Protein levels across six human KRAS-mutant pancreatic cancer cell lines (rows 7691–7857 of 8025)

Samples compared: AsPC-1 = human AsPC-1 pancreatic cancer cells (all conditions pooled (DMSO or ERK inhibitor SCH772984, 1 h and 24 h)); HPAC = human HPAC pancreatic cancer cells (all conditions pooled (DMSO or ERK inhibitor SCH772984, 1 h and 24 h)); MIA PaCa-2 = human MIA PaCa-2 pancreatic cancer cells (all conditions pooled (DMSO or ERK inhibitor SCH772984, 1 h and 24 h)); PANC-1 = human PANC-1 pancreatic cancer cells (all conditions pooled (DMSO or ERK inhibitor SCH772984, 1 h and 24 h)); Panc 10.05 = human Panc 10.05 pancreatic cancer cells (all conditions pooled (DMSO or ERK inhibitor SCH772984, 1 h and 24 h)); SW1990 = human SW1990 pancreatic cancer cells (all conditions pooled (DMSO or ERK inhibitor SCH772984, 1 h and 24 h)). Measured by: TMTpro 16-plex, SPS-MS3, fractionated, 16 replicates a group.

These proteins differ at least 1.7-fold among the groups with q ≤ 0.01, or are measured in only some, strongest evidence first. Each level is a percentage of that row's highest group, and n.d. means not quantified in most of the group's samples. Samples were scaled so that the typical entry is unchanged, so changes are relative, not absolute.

| Symbol | Protein name | AsPC-1 | HPAC | MIA PaCa-2 | PANC-1 | Panc 10.05 | SW1990 |
| --- | --- | --- | --- | --- | --- | --- | --- |
| DLC1 | Rho GTPase-activating protein 7 | 100 | 37 | n.d. | n.d. | n.d. | 50 |
| RCOR1 | REST corepressor 1 | 84 | 60 | 67 | 100 | 77 | 54 |
| CWC27 | Spliceosome-associated protein CWC27 homolog | 54 | 54 | 76 | 100 | 56 | 94 |
| CDK11B | Cyclin-dependent kinase 11B | 68 | 100 | 70 | 69 | 54 | 83 |
| REXO4 | RNA exonuclease 4 | 79 | 100 | 96 | 90 | 60 | 54 |
| SCRIB | Protein scribble homolog | 72 | 71 | 55 | 54 | 100 | 66 |
| ETF1 | Eukaryotic peptide chain release factor subunit 1 | 72 | 100 | 54 | 71 | 89 | 97 |
| HSD17B4 | Peroxisomal multifunctional enzyme type 2 | 100 | 88 | 65 | 62 | 94 | 54 |
| FANCI | Fanconi anemia group I protein | 54 | 99 | 43 | 72 | 100 | 58 |
| CAD | Multifunctional protein CAD | 59 | 60 | 79 | 54 | 100 | 76 |
| SFSWAP | Splicing factor, suppressor of white-apricot homolog | 54 | 87 | 77 | 100 | 90 | 99 |
| CTR9 | RNA polymerase-associated protein CTR9 homolog | 100 | 69 | 72 | 91 | 84 | 54 |
| CWC22 | Pre-mRNA-splicing factor CWC22 homolog | 68 | 93 | 81 | 63 | 54 | 100 |
| RBM22 | Pre-mRNA-splicing factor RBM22 | 100 | 73 | 60 | 91 | 54 | 75 |
| MCM7 | DNA replication licensing factor MCM7 | 58 | 79 | 100 | 53 | 75 | 56 |
| PPP4R3A | Serine/threonine-protein phosphatase 4 regulatory subunit 3A | 61 | 100 | 93 | 54 | 66 | 87 |
| SSBP2 | Single-stranded DNA-binding protein 2 | n.d. | n.d. | 100 | n.d. | n.d. | 16 |
| IFT25 | Intraflagellar transport protein 25 homolog | 95 | 56 | 54 | 100 | 99 | 94 |
| GAMT | Guanidinoacetate N-methyltransferase | n.d. | 51 | 70 | 92 | 100 | 62 |
| KLHL4 | Kelch-like protein 4 | n.d. | 30 | n.d. | 100 | n.d. | n.d. |
| TXLNA | Alpha-taxilin | 54 | 66 | 79 | 100 | 87 | 68 |
| HSP90AA1 | Heat shock protein HSP 90-alpha | 57 | 100 | 100 | 54 | 100 | 66 |
| PRPF19 | Pre-mRNA-processing factor 19 | 70 | 100 | 60 | 54 | 75 | 100 |
| CUL3 | Cullin-3 | 54 | 90 | 67 | 67 | 100 | 70 |
| MYBL1 | Myb-related protein A | n.d. | 27 | n.d. | 100 | n.d. | n.d. |
| MLEC | Malectin | 84 | 71 | 54 | 83 | 57 | 100 |
| CYFIP1 | Cytoplasmic FMR1-interacting protein 1 | 100 | 67 | 54 | 66 | 62 | 69 |
| ZFAND6 | AN1-type zinc finger protein 6 | 80 | 45 | 86 | 65 | 95 | 100 |
| EIF3A | Eukaryotic translation initiation factor 3 subunit A | 63 | 54 | 63 | 100 | 57 | 60 |
| DYNLT3 | Dynein light chain Tctex-type 3 | 54 | 71 | n.d. | 100 | 83 | 66 |
| SLTM | SAFB-like transcription modulator | 59 | 82 | 65 | 100 | 63 | 54 |
| SLC39A1 | Zinc transporter ZIP1 | 100 | 45 | 34 | 38 | 40 | 47 |
| DDX56 | Probable ATP-dependent RNA helicase DDX56 | 100 | 65 | 83 | 60 | 55 | 95 |
| CCT4 | T-complex protein 1 subunit delta | 75 | 60 | 100 | 100 | 70 | 55 |
| TOR1AIP1 | Torsin-1A-interacting protein 1 | 100 | 55 | 94 | 89 | 72 | 86 |
| EIF2B4 | Translation initiation factor eIF2B subunit delta | 55 | 61 | 100 | 69 | 90 | 60 |
| AP3D1 | AP-3 complex subunit delta-1 | 100 | 78 | 64 | 98 | 89 | 55 |
| MIGA2 | Mitoguardin 2 | 44 | n.d. | 100 | n.d. | n.d. | n.d. |
| ATAD3A | ATPase family AAA domain-containing protein 3A | 80 | 59 | 100 | 55 | 63 | 93 |
| LAMTOR4 | Ragulator complex protein LAMTOR4 | 100 | 44 | n.d. | n.d. | n.d. | 58 |
| PDIK1L | Serine/threonine-protein kinase PDIK1L | n.d. | 89 | 46 | 100 | n.d. | n.d. |
| THUMPD1 | THUMP domain-containing protein 1 | 100 | 72 | 55 | 61 | 66 | 77 |
| STIP1 | Stress-induced-phosphoprotein 1 | 70 | 55 | 56 | 100 | 59 | 87 |
| TRIM27 | Zinc finger protein RFP | 78 | 47 | 75 | 87 | 76 | 100 |
| GANC | Neutral alpha-glucosidase C | 31 | 100 | n.d. | n.d. | n.d. | n.d. |
| FKBP4 | Peptidyl-prolyl cis-trans isomerase FKBP4 | 55 | 88 | 98 | 56 | 100 | 96 |
| GCN1 | Stalled ribosome sensor GCN1 | 94 | 71 | 55 | 75 | 100 | 67 |
| ZNF207 | BUB3-interacting and GLEBS motif-containing protein ZNF207 | 69 | 55 | 63 | 80 | 63 | 100 |
| NUP133 | Nuclear pore complex protein Nup133 | 82 | 86 | 55 | 72 | 100 | 74 |
| RPL3 | Large ribosomal subunit protein uL3 | 55 | 67 | 100 | 71 | 70 | 68 |
| DDX23 | Probable ATP-dependent RNA helicase DDX23 | 91 | 69 | 100 | 67 | 55 | 89 |
| MRPS7 | Small ribosomal subunit protein uS7m | 92 | 91 | 48 | 96 | 87 | 100 |
| XAB2 | Pre-mRNA-splicing factor SYF1 | 63 | 55 | 98 | 68 | 100 | 72 |
| RRP12 | RRP12-like protein | 56 | 55 | 74 | 100 | 91 | 61 |
| SNRPB/SNRPN | Small nuclear ribonucleoprotein-associated proteins B and B' | 56 | 55 | 73 | 61 | 67 | 100 |
| VPS53 | Vacuolar protein sorting-associated protein 53 homolog | 100 | 74 | 87 | 94 | 55 | 97 |
| UCK1 | Uridine-cytidine kinase 1 | n.d. | 100 | 69 | n.d. | n.d. | 41 |
| FUS | RNA-binding protein FUS | 68 | 70 | 83 | 55 | 81 | 100 |
| WWC3 | Protein WWC3 | 100 | n.d. | 85 | 49 | 35 | n.d. |
| CWC15 | Spliceosome-associated protein CWC15 homolog | 62 | 55 | 66 | 57 | 100 | 77 |
| SMC3 | Structural maintenance of chromosomes protein 3 | 100 | 86 | 55 | 80 | 83 | 64 |
| LRRFIP1 | Leucine-rich repeat flightless-interacting protein 1 | 80 | 82 | 55 | 76 | 64 | 100 |
| RPA3 | Replication protein A 14 kDa subunit | 55 | 87 | 84 | 100 | 92 | 74 |
| HDLBP | Vigilin | 67 | 55 | 94 | 58 | 64 | 100 |
| POMP | Proteasome maturation protein | 70 | 100 | 57 | 54 | 49 | 43 |
| KPNB1 | Importin subunit beta-1 | 55 | 73 | 70 | 92 | 100 | 90 |
| SPIN1 | Spindlin-1 | 94 | 56 | 59 | 74 | 98 | 100 |
| NSA2 | Ribosome biogenesis protein NSA2 homolog | 72 | 100 | 75 | 54 | 83 | 55 |
| CHAMP1 | Chromosome alignment-maintaining phosphoprotein 1 | 71 | 56 | 85 | 66 | 100 | 59 |
| SECISBP2 | Selenocysteine insertion sequence-binding protein 2 | 47 | n.d. | 100 | n.d. | 45 | n.d. |
| NUP85 | Nuclear pore complex protein Nup85 | 66 | 75 | 73 | 100 | 56 | 61 |
| AP3B1 | AP-3 complex subunit beta-1 | 92 | 56 | 91 | 94 | 93 | 100 |
| CCT5 | T-complex protein 1 subunit epsilon | 57 | 71 | 56 | 75 | 100 | 64 |
| EIF3H | Eukaryotic translation initiation factor 3 subunit H | 68 | 100 | 56 | 77 | 78 | 76 |
| PSME4 | Proteasome activator complex subunit 4 | 92 | 56 | 90 | 60 | 100 | 89 |
| MEGF6 | Multiple epidermal growth factor-like domains protein 6 | n.d. | 100 | n.d. | n.d. | n.d. | 24 |
| TBC1D9B | TBC1 domain family member 9B | 83 | 56 | 100 | 68 | 56 | 70 |
| PSMC1 | 26S proteasome regulatory subunit 4 | 66 | 100 | 86 | 56 | 71 | 51 |
| TMUB1 | Transmembrane and ubiquitin-like domain-containing protein 1 | 68 | 85 | 67 | 100 | 56 | 90 |
| SNW1 | SNW domain-containing protein 1 | 62 | 64 | 100 | 61 | 68 | 56 |
| MRPL3 | Large ribosomal subunit protein uL3m | 100 | 55 | 95 | 56 | 66 | 54 |
| EIPR1 | EARP and GARP complex-interacting protein 1 | 100 | 56 | 83 | 85 | 72 | 56 |
| ZFP90 | Zinc finger protein 90 homolog | n.d. | n.d. | 100 | 56 | n.d. | 38 |
| ADIRF | Adipogenesis regulatory factor | 34 | 62 | 100 | n.d. | n.d. | 32 |
| C2CD3 | C2 domain-containing protein 3 | n.d. | n.d. | n.d. | 100 | n.d. | 37 |
| GRK2 | Beta-adrenergic receptor kinase 1 | 68 | 61 | 56 | 75 | 100 | 62 |
| COPB2 | Coatomer subunit beta' | 88 | 56 | 68 | 76 | 94 | 100 |
| ANKFY1 | Rabankyrin-5 | 56 | 73 | 100 | 79 | 68 | 73 |
| AAAS | Aladin | 74 | 94 | 75 | 56 | 100 | 68 |
| NAA80 | N-alpha-acetyltransferase 80 | n.d. | 100 | n.d. | n.d. | n.d. | 34 |
| EIF4G2 | Eukaryotic translation initiation factor 4 gamma 2 | 68 | 67 | 56 | 100 | 65 | 63 |
| BIRC6 | Dual E2 ubiquitin-conjugating enzyme/E3 ubiquitin-protein ligase BIRC6 | 100 | 82 | 96 | 74 | 74 | 56 |
| ZC3HAV1 | Zinc finger CCCH-type antiviral protein 1 | 56 | 81 | 57 | 82 | 100 | 84 |
| CSDE1 | Cold shock domain-containing protein E1 | 81 | 86 | 100 | 64 | 56 | 99 |
| UPF1 | Regulator of nonsense transcripts 1 | 56 | 86 | 63 | 58 | 87 | 100 |
| L1CAM | Neural cell adhesion molecule L1 | n.d. | n.d. | n.d. | 100 | n.d. | 30 |
| CHD5 | Chromodomain-helicase-DNA-binding protein 5 | 100 | n.d. | n.d. | 45 | n.d. | n.d. |
| CSNK2A2 | Casein kinase II subunit alpha' | 68 | 59 | 100 | 56 | 59 | 70 |
| HELLS | Lymphoid-specific helicase | 37 | 91 | 44 | 100 | 65 | 46 |
| MRPL15 | Large ribosomal subunit protein uL15m | 68 | 87 | 72 | 57 | 100 | 56 |
| RARS1 | Arginine--tRNA ligase, cytoplasmic | 74 | 60 | 63 | 56 | 67 | 100 |
| ASDURF | ASNSD1 upstream open reading frame protein | 83 | 78 | 59 | 72 | 100 | 57 |
| ABRAXAS2 | BRISC complex subunit Abraxas 2 | 80 | 57 | 100 | 75 | 75 | 75 |
| OGFRL1 | Opioid growth factor receptor-like protein 1 | n.d. | n.d. | 27 | 100 | 31 | n.d. |
| ABCE1 | ATP-binding cassette sub-family E member 1 | 57 | 73 | 68 | 72 | 77 | 100 |
| AAMP | Angio-associated migratory cell protein | 52 | 100 | 80 | 61 | 80 | 60 |
| NIPA2 | Magnesium transporter NIPA2 | 58 | 35 | n.d. | 100 | 65 | 44 |
| DCK | Deoxycytidine kinase | 73 | 65 | 54 | 83 | 61 | 100 |
| EIF3G | Eukaryotic translation initiation factor 3 subunit G | 60 | 57 | 86 | 96 | 100 | 98 |
| DHX16 | Pre-mRNA-splicing factor ATP-dependent RNA helicase DHX16 | 57 | 67 | 90 | 100 | 85 | 92 |
| CRACR2A | EF-hand calcium-binding domain-containing protein 4B | n.d. | 43 | 100 | n.d. | n.d. | n.d. |
| SMG1 | Serine/threonine-protein kinase SMG1 | 75 | 65 | 57 | 100 | 75 | 76 |
| H2AX/H2AC1 | Histone H2AX | 100 | 81 | 91 | 58 | 76 | 54 |
| ASH2L | Set1/Ash2 histone methyltransferase complex subunit ASH2 | 100 | 59 | 88 | 57 | 65 | 64 |
| MRPS22 | Small ribosomal subunit protein mS22 | 59 | 74 | 57 | 100 | 78 | 69 |
| ZBTB25 | Zinc finger and BTB domain-containing protein 25 | n.d. | n.d. | 41 | n.d. | 28 | 100 |
| MARS1 | Methionine--tRNA ligase, cytoplasmic | 69 | 88 | 57 | 100 | 91 | 80 |
| TM2D3 | TM2 domain-containing protein 3 | n.d. | 100 | 78 | 46 | n.d. | n.d. |
| PSMD11 | 26S proteasome non-ATPase regulatory subunit 11 | 57 | 98 | 85 | 70 | 100 | 63 |
| PPP4C | Serine/threonine-protein phosphatase 4 catalytic subunit | 100 | 86 | 60 | 57 | 58 | 64 |
| HNRNPU | Heterogeneous nuclear ribonucleoprotein U | 66 | 83 | 80 | 57 | 76 | 100 |
| ENO3 | Beta-enolase | n.d. | n.d. | n.d. | 100 | n.d. | 29 |
| AP2A2 | AP-2 complex subunit alpha-2 | 69 | 58 | 93 | 99 | 100 | 57 |
| BAG6 | Large proline-rich protein BAG6 | 71 | 68 | 57 | 67 | 82 | 100 |
| EXTL3 | Exostosin-like 3 | 42 | n.d. | 71 | n.d. | 99 | 100 |
| HFE | Hereditary hemochromatosis protein | 100 | n.d. | 70 | 35 | n.d. | n.d. |
| SF3B5 | Splicing factor 3B subunit 5 | 76 | 89 | 100 | 68 | 48 | 57 |
| CAND1 | Cullin-associated NEDD8-dissociated protein 1 | 57 | 81 | 63 | 74 | 100 | 70 |
| TMED2 | Transmembrane emp24 domain-containing protein 2 | 100 | 57 | 68 | 64 | 62 | 59 |
| SPEN | Msx2-interacting protein | 100 | 93 | 60 | 61 | 61 | 57 |
| ADAMTS20 | A disintegrin and metalloproteinase with thrombospondin motifs 20 | n.d. | 100 | 45 | 42 | n.d. | n.d. |
| PSMD6 | 26S proteasome non-ATPase regulatory subunit 6 | 63 | 63 | 76 | 60 | 57 | 100 |
| ADAM8 | Disintegrin and metalloproteinase domain-containing protein 8 | 52 | n.d. | n.d. | 44 | n.d. | 100 |
| WIPF2 | WAS/WASL-interacting protein family member 2 | 57 | 100 | 64 | 74 | 72 | 82 |
| NTHL1 | Endonuclease III-like protein 1 | 41 | n.d. | 100 | 74 | n.d. | n.d. |
| NCAPD3 | Condensin-2 complex subunit D3 | 98 | 99 | 51 | 51 | 100 | 60 |
| NTN3/NTN1 | Netrin-3 | n.d. | 100 | n.d. | 33 | n.d. | n.d. |
| WTAP | Pre-mRNA-splicing regulator WTAP | 100 | 91 | 78 | 91 | 80 | 58 |
| NANS | N-acetylneuraminate-9-phosphate synthase | 60 | 100 | 78 | 65 | 85 | 58 |
| TLE1 | Transducin-like enhancer protein 1 | n.d. | 51 | n.d. | 100 | 64 | 67 |
| EPHA1 | Ephrin type-A receptor 1 | n.d. | 100 | n.d. | n.d. | 42 | n.d. |
| RPS4X | Small ribosomal subunit protein eS4, X isoform | 59 | 82 | 100 | 65 | 51 | 81 |
| PDLIM4 | PDZ and LIM domain protein 4 | n.d. | n.d. | 68 | 45 | n.d. | 100 |
| MPP7 | MAGUK p55 subfamily member 7 | n.d. | 100 | n.d. | n.d. | 38 | n.d. |
| ZNF691 | Zinc finger protein 691 | n.d. | 50 | 100 | 88 | n.d. | 77 |
| INCENP | Inner centromere protein | 66 | 84 | 93 | 100 | 40 | 87 |
| SERPINA3 | Alpha-1-antichymotrypsin | n.d. | n.d. | 100 | n.d. | n.d. | 28 |
| ASNS | Asparagine synthetase [glutamine-hydrolyzing] | 71 | 40 | 49 | 100 | 32 | 72 |
| AKR1B10 | Aldo-keto reductase family 1 member B10 | 32 | n.d. | n.d. | n.d. | n.d. | 100 |
| ELL | RNA polymerase II elongation factor ELL | 57 | 93 | 86 | 100 | 68 | 87 |
| OTUD5 | OTU domain-containing protein 5 | n.d. | n.d. | 100 | 41 | n.d. | 61 |
| GZF1 | GDNF-inducible zinc finger protein 1 | 45 | n.d. | n.d. | 54 | n.d. | 100 |
| MAT2A | S-adenosylmethionine synthase isoform type-2 | 75 | 71 | 82 | 56 | 68 | 100 |
| PLSCR4 | Phospholipid scramblase 4 | 100 | n.d. | n.d. | n.d. | n.d. | 24 |
| ASXL1 | Polycomb group protein ASXL1 | n.d. | n.d. | n.d. | 100 | n.d. | 41 |
| NFATC1 | Nuclear factor of activated T-cells, cytoplasmic 1 | n.d. | 51 | 63 | 100 | n.d. | n.d. |
| DENND4A | C-myc promoter-binding protein | 53 | n.d. | 53 | 100 | 100 | 76 |
| CDK10 | Cyclin-dependent kinase 10 | 100 | 67 | 48 | 78 | n.d. | n.d. |
| PORCN | Protein-serine O-palmitoleoyltransferase porcupine | n.d. | 43 | n.d. | n.d. | n.d. | 100 |
| KLHDC7A | Kelch domain-containing protein 7A | n.d. | 39 | n.d. | n.d. | n.d. | 100 |
| SMC2 | Structural maintenance of chromosomes protein 2 | 66 | 100 | 56 | 70 | 85 | 64 |
| TMEM263 | Transmembrane protein 263 | 86 | 56 | 86 | 87 | 72 | 100 |
| TOX2 | TOX high mobility group box family member 2 | n.d. | n.d. | 28 | 89 | n.d. | 100 |
| ZNF410 | Zinc finger protein 410 | 100 | n.d. | n.d. | n.d. | n.d. | 45 |
| NUB1 | NEDD8 ultimate buster 1 | 100 | 57 | 46 | 51 | 46 | 57 |
| MRPS24 | Small ribosomal subunit protein uS3m | n.d. | 62 | 38 | 50 | 100 | 45 |
| CFAP410 | Cilia- and flagella-associated protein 410 | 47 | 46 | 100 | n.d. | n.d. | 63 |